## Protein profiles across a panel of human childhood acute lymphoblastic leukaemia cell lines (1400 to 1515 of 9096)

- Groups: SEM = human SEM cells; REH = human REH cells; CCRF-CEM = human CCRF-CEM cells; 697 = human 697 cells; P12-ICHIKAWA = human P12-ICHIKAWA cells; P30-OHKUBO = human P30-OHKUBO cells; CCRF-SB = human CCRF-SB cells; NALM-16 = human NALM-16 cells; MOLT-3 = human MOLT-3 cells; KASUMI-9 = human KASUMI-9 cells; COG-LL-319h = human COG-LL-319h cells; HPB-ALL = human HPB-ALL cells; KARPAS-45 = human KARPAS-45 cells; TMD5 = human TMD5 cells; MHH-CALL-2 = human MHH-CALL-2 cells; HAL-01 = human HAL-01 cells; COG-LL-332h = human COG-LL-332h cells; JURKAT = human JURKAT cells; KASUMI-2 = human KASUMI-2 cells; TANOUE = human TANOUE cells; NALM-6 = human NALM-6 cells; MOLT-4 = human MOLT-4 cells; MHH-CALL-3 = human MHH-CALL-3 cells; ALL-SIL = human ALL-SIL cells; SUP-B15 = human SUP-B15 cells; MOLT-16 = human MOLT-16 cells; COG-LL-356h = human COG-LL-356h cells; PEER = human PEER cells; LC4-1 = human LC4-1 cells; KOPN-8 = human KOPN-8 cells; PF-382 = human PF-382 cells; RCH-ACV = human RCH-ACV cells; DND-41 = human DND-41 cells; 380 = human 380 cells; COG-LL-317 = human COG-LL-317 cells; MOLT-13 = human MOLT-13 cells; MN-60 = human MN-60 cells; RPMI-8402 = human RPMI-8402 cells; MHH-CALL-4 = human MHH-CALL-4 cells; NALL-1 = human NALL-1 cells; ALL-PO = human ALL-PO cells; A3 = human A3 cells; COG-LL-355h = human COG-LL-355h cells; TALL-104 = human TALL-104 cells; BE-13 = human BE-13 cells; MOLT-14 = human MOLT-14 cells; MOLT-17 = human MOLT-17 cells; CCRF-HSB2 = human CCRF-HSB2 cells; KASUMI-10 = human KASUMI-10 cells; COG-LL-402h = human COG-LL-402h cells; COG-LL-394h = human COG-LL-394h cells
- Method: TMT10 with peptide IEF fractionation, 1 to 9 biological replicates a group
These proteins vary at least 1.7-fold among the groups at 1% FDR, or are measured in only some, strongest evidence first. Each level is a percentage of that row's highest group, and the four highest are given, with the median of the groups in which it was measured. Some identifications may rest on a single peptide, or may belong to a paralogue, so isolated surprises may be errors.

GTPase IMAP family member 1 (GIMAP1): PEER (100), BE-13 (92), TALL-104 (74), RPMI-8402 (61), median of 51 (14); 1-phosphatidylinositol 4,5-bisphosphate phosphodiesterase gamma-1 (PLCG1): COG-LL-317 (100), MOLT-13 (79), P12-ICHIKAWA (74), MOLT-4 (72), median of 51 (36); Synaptic vesicle glycoprotein 2A (SV2A): SUP-B15 (100), COG-LL-332h (89), NALL-1 (88), P12-ICHIKAWA (79), median of 51 (48); HLA class II histocompatibility antigen, DO alpha chain (HLA-DOA): 380 (100), CCRF-SB (93), COG-LL-356h (84), COG-LL-394h (79), median of 51 (20); Guanine nucleotide-binding protein subunit alpha-11 (GNA11): MHH-CALL-4 (100), HAL-01 (89), ALL-PO (85), REH (84), median of 51 (38); Transmembrane prolyl 4-hydroxylase (P4HTM): TALL-104 (100), P30-OHKUBO (81), LC4-1 (75), TANOUE (63), median of 51 (38); Bardet-Biedl syndrome 9 (BBS9): JURKAT (100), A3 (69), MOLT-4 (67), PF-382 (58), median of 49 (25); C-type lectin domain family 11 member A (CLEC11A): CCRF-CEM (100), TMD5 (93), KASUMI-10 (85), NALL-1 (85), median of 51 (37); Short-chain specific acyl-CoA dehydrogenase, mitochondrial (ACADS): COG-LL-394h (100), TALL-104 (97), RPMI-8402 (95), CCRF-SB (89), median of 51 (50); 3',5'-cyclic-AMP phosphodiesterase 4A (PDE4A): KOPN-8 (100), TALL-104 (98), NALL-1 (87), CCRF-HSB2 (79), median of 51 (43); Inositol polyphosphate 5-phosphatase OCRL (OCRL): KASUMI-10 (100), RPMI-8402 (98), JURKAT (77), CCRF-CEM (77), median of 51 (47); N-acylneuraminate-9-phosphatase (NANP): DND-41 (100), ALL-SIL (73), BE-13 (73), PEER (73), median of 51 (41); Antiviral innate immune response receptor RIG-I (RIGI): MOLT-14 (100), TALL-104 (92), MOLT-13 (88), COG-LL-356h (84), median of 51 (50); Pleckstrin homology domain-containing family F member 2 (PLEKHF2): COG-LL-402h (100), KASUMI-2 (95), MN-60 (80), COG-LL-356h (76), median of 51 (43).
AP2-associated protein kinase 1 (AAK1): TALL-104 (100), DND-41 (84), CCRF-HSB2 (65), NALL-1 (64), median of 51 (40); Caspase recruitment domain-containing protein 8 (CARD8): TALL-104 (100), COG-LL-355h (97), MHH-CALL-4 (96), KOPN-8 (91), median of 51 (50); N-acylsphingosine amidohydrolase 1 (ASAH1): KASUMI-10 (100), TALL-104 (91), COG-LL-355h (90), COG-LL-394h (69), median of 51 (24); Tripartite motif-containing protein 14 (TRIM14): TALL-104 (100), ALL-SIL (96), MOLT-16 (94), CCRF-SB (68), median of 51 (39); Mediator of RNA polymerase II transcription subunit 12-like protein (MED12L): RPMI-8402 (100), P12-ICHIKAWA (72), JURKAT (65), KARPAS-45 (63), median of 51 (21); T-cell-specific surface glycoprotein CD28 (CD28): MOLT-14 (100), MOLT-13 (77), HPB-ALL (67), JURKAT (59), median of 51 (13); Integrin alpha-8 (ITGA8): 697 (100), MHH-CALL-3 (50), HAL-01 (41), NALL-1 (38), median of 50 (8); Apolipoprotein L3 (APOL3): COG-LL-356h (100), MHH-CALL-3 (93), CCRF-SB (77), NALL-1 (70), median of 51 (45); Band 4.1-like protein 2 (EPB41L2): COG-LL-319h (100), KASUMI-2 (91), MHH-CALL-3 (85), COG-LL-402h (75), median of 51 (30); Chloride intracellular channel protein 4 (CLIC4): SEM (100), ALL-PO (87), SUP-B15 (79), KASUMI-10 (69), median of 51 (44); Phosphatidylinositol 3-kinase regulatory subunit gamma (PIK3R3): KASUMI-9 (100), KARPAS-45 (89), COG-LL-394h (86), 697 (82), median of 51 (45); Protein smoothened (SMO): MOLT-14 (100), MOLT-4 (38), MOLT-13 (32), MHH-CALL-2 (29), median of 48 (12); Ezrin (EZR): MN-60 (100), KOPN-8 (63), TANOUE (59), MHH-CALL-3 (56), median of 51 (40); Glycosyltransferase 1 domain-containing protein 1 (GLT1D1): P30-OHKUBO (100), RCH-ACV (94), LC4-1 (90), KASUMI-9 (89), median of 48 (15).
L3MBTL histone methyl-lysine binding protein 4 (L3MBTL4): 380 (100), MHH-CALL-3 (94), 697 (83), NALM-16 (82), median of 51 (22); Zinc finger protein 280D (ZNF280D): KARPAS-45 (100), COG-LL-402h (81), COG-LL-332h (81), COG-LL-317 (81), median of 51 (52); Rab interacting lysosomal protein like 1 (RILPL1): COG-LL-355h (100), HAL-01 (70), HPB-ALL (70), MOLT-14 (65), median of 51 (31); transmembrane protein 164 (TMEM164): CCRF-CEM (100), SEM (71), P12-ICHIKAWA (66), CCRF-HSB2 (64), median of 51 (37); Band 4.1-like protein 4B (EPB41L4B): A3 (100), MHH-CALL-2 (77), COG-LL-332h (69), CCRF-HSB2 (61), median of 43 (15); Caskin-2 (CASKIN2): KASUMI-2 (100), MHH-CALL-3 (95), MOLT-4 (88), RCH-ACV (88), median of 51 (61); Tumor necrosis factor receptor superfamily member 1A (TNFRSF1A): COG-LL-317 (100), COG-LL-355h (46), ALL-PO (42), COG-LL-332h (40), median of 51 (24); Ephrin type-B receptor 3 (EPHB3): KASUMI-10 (100), COG-LL-355h (82), TMD5 (68), MHH-CALL-3 (65), median of 51 (13); Liprin-alpha-3 (PPFIA3): JURKAT (100), A3 (88), NALM-6 (81), P12-ICHIKAWA (73), median of 51 (37); Glucosamine-6-phosphate deaminase 2 (GNPDA2): TALL-104 (100), COG-LL-394h (94), COG-LL-355h (93), NALL-1 (88), median of 51 (47); Phospholipid scramblase 3 (PLSCR3): COG-LL-355h (100), TALL-104 (97), COG-LL-356h (72), MOLT-14 (69), median of 51 (48); LIM domain transcription factor LMO4 (LMO4): KASUMI-9 (100), LC4-1 (91), 697 (78), RCH-ACV (72), median of 51 (41); BTB/POZ domain-containing protein KCTD12 (KCTD12): COG-LL-355h (100), COG-LL-394h (86), A3 (80), SEM (73), median of 51 (19); Integrin beta-7 (ITGB7): CCRF-SB (100), TALL-104 (97), SEM (68), COG-LL-356h (62), median of 51 (16).
Protein disulfide isomerase CRELD1 (CRELD1): TALL-104 (100), ALL-PO (44), CCRF-SB (38), COG-LL-355h (32), median of 51 (22); Stomatin (STOM): TALL-104 (100), TMD5 (83), COG-LL-355h (73), KASUMI-10 (62), median of 51 (17); Lymphoid enhancer-binding factor 1 (LEF1): HPB-ALL (100), NALM-16 (79), MHH-CALL-2 (78), JURKAT (73), median of 51 (51); U8 snoRNA-decapping enzyme (NUDT16): COG-LL-355h (100), LC4-1 (94), COG-LL-356h (90), KASUMI-10 (85), median of 51 (36); POC1B-GALNT4 readthrough (POC1B-GALNT4): CCRF-HSB2 (100), TALL-104 (65), ALL-SIL (54), CCRF-SB (31), median of 51 (12); Epoxide hydrolase 1 (EPHX1): COG-LL-394h (100), ALL-PO (90), KASUMI-10 (80), 697 (69), median of 51 (41); Aldo-keto reductase family 1 member A1 (AKR1A1): COG-LL-394h (100), NALM-16 (71), COG-LL-355h (66), TMD5 (57), median of 51 (35); 1-phosphatidylinositol 4,5-bisphosphate phosphodiesterase beta-1 (PLCB1): COG-LL-402h (100), COG-LL-394h (100), LC4-1 (87), HAL-01 (85), median of 46 (43); Tyrosine-protein kinase CSK (CSK): MN-60 (100), TALL-104 (99), CCRF-SB (95), 380 (86), median of 51 (54); paxillin (PXN): TALL-104 (100), ALL-PO (35), P12-ICHIKAWA (34), REH (33), median of 51 (17); Ubiquitin-like modifier-activating enzyme 7 (UBA7): COG-LL-355h (100), TALL-104 (96), COG-LL-356h (81), CCRF-SB (80), median of 51 (49); Calpain-2 catalytic subunit (CAPN2): TALL-104 (100), HAL-01 (41), COG-LL-402h (37), RCH-ACV (33), median of 51 (9); CTD small phosphatase-like protein (CTDSPL): SUP-B15 (100), COG-LL-355h (67), RPMI-8402 (63), TMD5 (63), median of 51 (24); TRIM59 and iFT80 readthrough (AC079594.2): COG-LL-317 (100), RPMI-8402 (68), MOLT-13 (58), KASUMI-10 (57), median of 51 (32).
Gelsolin (GSN): COG-LL-355h (100), TMD5 (68), RCH-ACV (66), KOPN-8 (63), median of 51 (19); Sorbitol dehydrogenase (SORD): ALL-PO (100), COG-LL-332h (76), MHH-CALL-2 (76), JURKAT (76), median of 51 (58); Quinone oxidoreductase PIG3 (TP53I3): BE-13 (100), CCRF-HSB2 (93), NALM-16 (87), MOLT-13 (76), median of 51 (28); GA binding protein transcription factor subunit beta 2 (GABPB2): P12-ICHIKAWA (100), MOLT-3 (87), COG-LL-317 (81), COG-LL-394h (76), median of 51 (45); Laminin subunit gamma-1 (LAMC1): 697 (100), KASUMI-2 (80), RCH-ACV (77), SEM (76), median of 51 (24); Synaptic vesicle membrane protein VAT-1 homolog-like (VAT1L): NALM-16 (100), MHH-CALL-2 (90), KOPN-8 (76), SEM (74), median of 51 (11); regulator of G protein signaling 14 (RGS14): TALL-104 (100), CCRF-HSB2 (57), COG-LL-356h (51), CCRF-SB (49), median of 51 (26); Protein PAXX (PAXX): COG-LL-394h (100), TALL-104 (95), ALL-SIL (78), MHH-CALL-2 (67), median of 51 (47); Gamma-interferon-inducible protein 16 (IFI16): MN-60 (100), 380 (98), HPB-ALL (88), DND-41 (78), median of 51 (51); Guanine nucleotide-binding protein G(i) subunit alpha-3 (GNAI3): TALL-104 (100), COG-LL-355h (96), MHH-CALL-4 (88), COG-LL-402h (84), median of 51 (62); Sodium/potassium-transporting ATPase subunit alpha-3 (ATP1A3): TANOUE (100), 697 (96), LC4-1 (92), PEER (87), median of 51 (49); Synemin (SYNM): KARPAS-45 (100), NALL-1 (72), COG-LL-394h (68), MHH-CALL-3 (66), median of 49 (14); Plasma membrane calcium-transporting ATPase 4 (ATP2B4): COG-LL-355h (100), TALL-104 (91), TMD5 (91), RPMI-8402 (84), median of 51 (51); TBC1 domain family member 31 (TBC1D31): SUP-B15 (100), MOLT-14 (68), KOPN-8 (56), 697 (55), median of 51 (41).
Alpha-internexin (INA): NALM-16 (100), PEER (89), CCRF-HSB2 (67), A3 (62), median of 51 (10); 2-5A-dependent ribonuclease (RNASEL): COG-LL-402h (100), TALL-104 (77), ALL-PO (67), MHH-CALL-3 (63), median of 51 (41); Di-N-acetylchitobiase (CTBS): TALL-104 (100), COG-LL-355h (97), COG-LL-394h (80), TMD5 (54), median of 51 (25); nexilin F-actin binding protein (NEXN): 380 (100), MOLT-4 (91), CCRF-CEM (80), HAL-01 (78), median of 51 (40); Carbohydrate sulfotransferase 6 (CHST6): COG-LL-319h (100), MHH-CALL-3 (80), RCH-ACV (56), KASUMI-2 (35), median of 38 (7); Synaptotagmin-like protein 1 (SYTL1): TALL-104 (100), PEER (65), BE-13 (56), LC4-1 (52), median of 51 (30); WD and tetratricopeptide repeats protein 1 (WDTC1): MHH-CALL-3 (100), NALL-1 (90), COG-LL-319h (90), SUP-B15 (88), median of 51 (70); Tumor necrosis factor alpha-induced protein 3 (TNFAIP3): SUP-B15 (100), NALL-1 (85), ALL-PO (69), COG-LL-356h (67), median of 51 (35); Nucleoside diphosphate kinase 3 (NME3): COG-LL-394h (100), MHH-CALL-4 (97), CCRF-SB (90), KASUMI-9 (90), median of 51 (38); Inositol 1,4,5-trisphosphate receptor-interacting protein (ITPRIP): KASUMI-10 (100), TMD5 (77), TALL-104 (76), COG-LL-355h (76), median of 51 (36); Regulator of microtubule dynamics protein 1 (RMDN1): COG-LL-356h (100), MHH-CALL-4 (84), TALL-104 (84), 697 (83), median of 51 (59); Protein FAM221A (FAM221A): JURKAT (100), HPB-ALL (90), MOLT-4 (73), A3 (67), median of 46 (24); Beta-glucuronidase (GUSB): TALL-104 (100), COG-LL-394h (77), TMD5 (75), CCRF-CEM (58), median of 51 (34); N-acylethanolamine-hydrolyzing acid amidase (NAAA): TALL-104 (100), ALL-PO (45), CCRF-HSB2 (43), NALM-16 (41), median of 51 (24).
Kelch-like protein 14 (KLHL14): 380 (100), SEM (94), TANOUE (87), MN-60 (78), median of 51 (20); Frizzled-6 (FZD6): CCRF-CEM (100), COG-LL-317 (94), RPMI-8402 (82), MOLT-4 (79), median of 51 (33); Bone morphogenetic protein receptor type-2 (BMPR2): COG-LL-356h (100), CCRF-SB (96), COG-LL-319h (86), COG-LL-402h (79), median of 51 (44); Ferritin heavy chain (FTH1): COG-LL-355h (100), COG-LL-394h (67), MHH-CALL-4 (50), PEER (34), median of 51 (14); E3 ubiquitin-protein ligase rififylin (RFFL): CCRF-SB (100), COG-LL-356h (77), KASUMI-10 (56), TALL-104 (50), median of 51 (31); Ankyrin repeat domain-containing protein SOWAHD (SOWAHD): ALL-PO (100), SEM (98), KASUMI-10 (94), MN-60 (56), median of 51 (20); Inactive hydroxysteroid dehydrogenase-like protein 1 (HSDL1): COG-LL-355h (100), COG-LL-317 (98), MOLT-14 (85), MOLT-3 (76), median of 51 (43); Stearoyl-CoA desaturase 5 (SCD5): CCRF-HSB2 (100), RPMI-8402 (95), COG-LL-332h (86), REH (85), median of 51 (60); DNA excision repair protein ERCC-6-like (ERCC6L): BE-13 (100), RPMI-8402 (98), JURKAT (97), P12-ICHIKAWA (94), median of 51 (74); IQ calmodulin-binding motif-containing protein 1 (IQCB1): MN-60 (100), NALL-1 (87), 380 (70), COG-LL-394h (70), median of 51 (42); Actin, cytoplasmic 1 (ACTB): A3 (100), JURKAT (84), CCRF-SB (81), COG-LL-356h (63), median of 51 (18); UDP-glucose 4-epimerase (GALE): TALL-104 (100), MOLT-16 (58), COG-LL-356h (56), LC4-1 (48), median of 51 (34); Guanine nucleotide-binding protein G(o) subunit alpha (GNAO1): DND-41 (100), JURKAT (56), PF-382 (51), CCRF-HSB2 (38), median of 51 (6); Acetyl-coenzyme A synthetase, cytoplasmic (ACSS2): KASUMI-10 (100), COG-LL-394h (100), NALM-16 (77), HAL-01 (69), median of 51 (35).
RNA-binding protein MEX3A (MEX3A): RPMI-8402 (100), 697 (95), RCH-ACV (80), NALM-6 (64), median of 51 (37); REST corepressor 2 (RCOR2): RCH-ACV (100), A3 (79), JURKAT (77), KARPAS-45 (77), median of 51 (37); Signal-induced proliferation-associated protein 1 (SIPA1): COG-LL-394h (100), COG-LL-355h (84), TALL-104 (82), 380 (82), median of 51 (50); Transmembrane protein 243 (TMEM243): 380 (100), COG-LL-355h (89), COG-LL-356h (64), KASUMI-2 (61), median of 51 (36); Bone morphogenetic protein receptor type-1A (BMPR1A): COG-LL-317 (100), SEM (97), TANOUE (89), MN-60 (85), median of 51 (40); phosphoglycerate dehydrogenase (PHGDH): COG-LL-402h (100), MHH-CALL-3 (97), 697 (97), LC4-1 (96), median of 51 (70); 17S U2 SnRNP complex component HTATSF1 (HTATSF1): MOLT-14 (100), TALL-104 (91), ALL-SIL (67), A3 (57), median of 51 (38); LIM and cysteine-rich domains protein 1 (LMCD1): COG-LL-356h (100), CCRF-SB (51), SEM (49), ALL-PO (43), median of 51 (11); solute carrier organic anion transporter family member 4A1 (SLCO4A1): TANOUE (100), PEER (71), CCRF-HSB2 (59), P12-ICHIKAWA (58), median of 51 (32); Deoxyribose-phosphate aldolase (DERA): COG-LL-394h (100), COG-LL-402h (94), 380 (91), TMD5 (86), median of 51 (65); Large neutral amino acids transporter small subunit 3 (SLC43A1): MHH-CALL-4 (100), MHH-CALL-2 (97), COG-LL-394h (94), COG-LL-355h (87), median of 51 (53); Glia-derived nexin (SERPINE2): TALL-104 (100), MOLT-16 (75), CCRF-HSB2 (51), NALM-6 (32), median of 51 (7); MAP kinase-activated protein kinase 2 (MAPKAPK2): KASUMI-2 (100), P30-OHKUBO (91), KASUMI-9 (90), COG-LL-402h (88), median of 51 (49); signal transducer and activator of transcription 1 (STAT1): CCRF-SB (100), COG-LL-356h (94), CCRF-HSB2 (39), TALL-104 (38), median of 51 (19).
Zinc finger protein 391 (ZNF391): MOLT-4 (100), P12-ICHIKAWA (90), SEM (76), DND-41 (73), median of 51 (22); Interferon regulatory factor 9 (IRF9): COG-LL-356h (100), CCRF-SB (70), TALL-104 (55), CCRF-HSB2 (26), median of 43 (13); Endoplasmic reticulum metallopeptidase 1 (ERMP1): TALL-104 (100), TMD5 (53), KOPN-8 (53), KASUMI-10 (46), median of 51 (21); Bis(5'-nucleosyl)-tetraphosphatase [asymmetrical] (NUDT2): PEER (100), BE-13 (94), JURKAT (89), A3 (86), median of 51 (59).